**Polar metabolites in Saccharomyces cerevisiae met6 deletion cells over time after methionine withdrawal (HILIC, negative mode)**

MET6 encodes the yeast methionine synthase, so met6 deletion cells cannot make methionine and depend on it from the medium. Here CEN.PK met6 mutants were grown with methionine, washed, and shifted into synthetic medium without it, then sampled from 0 to 15 hours. This imposes methionine restriction and depletes S-adenosylmethionine (SAM). The study proposes that SAM shortage limits lipoylation of mitochondrial TCA-cycle enzymes and diverts carbon toward amino acid synthesis.

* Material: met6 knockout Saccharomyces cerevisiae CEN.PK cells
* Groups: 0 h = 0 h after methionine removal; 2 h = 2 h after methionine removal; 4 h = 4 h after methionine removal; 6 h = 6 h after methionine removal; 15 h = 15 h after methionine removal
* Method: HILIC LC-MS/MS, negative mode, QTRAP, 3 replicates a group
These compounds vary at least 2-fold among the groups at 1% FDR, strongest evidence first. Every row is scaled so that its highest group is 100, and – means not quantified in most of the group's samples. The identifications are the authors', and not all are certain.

* Uracil	0 h = 11, 2 h = 3, 4 h = 70, 6 h = 100, 15 h = 89
* Orotic acid	0 h = 100, 2 h = 21, 4 h = 13, 6 h = 6, 15 h = 2
* cis-Aconitic acid	0 h = 7, 2 h = 5, 4 h = 10, 6 h = 15, 15 h = 100
* Carbamoyl phosphate	0 h = 3, 2 h = 8, 4 h = 92, 6 h = 91, 15 h = 100
* Carbamoylaspartic acid	0 h = 100, 2 h = 22, 4 h = 12, 6 h = 10, 15 h = 4
* Xanthosine	0 h = 6, 2 h = 4, 4 h = 100, 6 h = 88, 15 h = 42
* Indole-3-carboxylic acid	0 h = 8, 2 h = 15, 4 h = 80, 6 h = 100, 15 h = 96
* 2-Isopropylmalic acid	0 h = 100, 2 h = 12, 4 h = 19, 6 h = 16, 15 h = 8
* Malic acid	0 h = 21, 2 h = 18, 4 h = 100, 6 h = 94, 15 h = 99
* 2-Oxoisovaleric acid	0 h = 23, 2 h = 19, 4 h = 93, 6 h = 100, 15 h = 99
* Fumaric acid	0 h = 19, 2 h = 22, 4 h = 96, 6 h = 96, 15 h = 100
* Glyceraldehyde 3-phosphate	0 h = 100, 2 h = 50, 4 h = 39, 6 h = 35, 15 h = 18
* Trehalose 6-phosphate	0 h = 28, 2 h = 100, 4 h = 94, 6 h = 47, 15 h = 59
* UDP-glucose	0 h = 31, 2 h = 38, 4 h = 78, 6 h = 73, 15 h = 100
* Pantothenic acid	0 h = 32, 2 h = 62, 4 h = 100, 6 h = 67, 15 h = 43
* Succinic acid	0 h = 31, 2 h = 41, 4 h = 98, 6 h = 93, 15 h = 100
* S-Adenosylhomocysteine	0 h = 100, 2 h = 40, 4 h = 98, 6 h = 96, 15 h = 59
* NADH	0 h = 71, 2 h = 52, 4 h = 100, 6 h = 97, 15 h = 40

Malate, fumarate and succinate are low at 0 and 2 h and rise several-fold from 4 h onward, while cis-aconitate peaks only at 15 h. The pyrimidine intermediates orotate and carbamoylaspartate are highest at 0 h and fall steadily, even as carbamoyl phosphate and uracil increase from 4 h. The leucine-pathway intermediate 2-isopropylmalate is also highest at 0 h.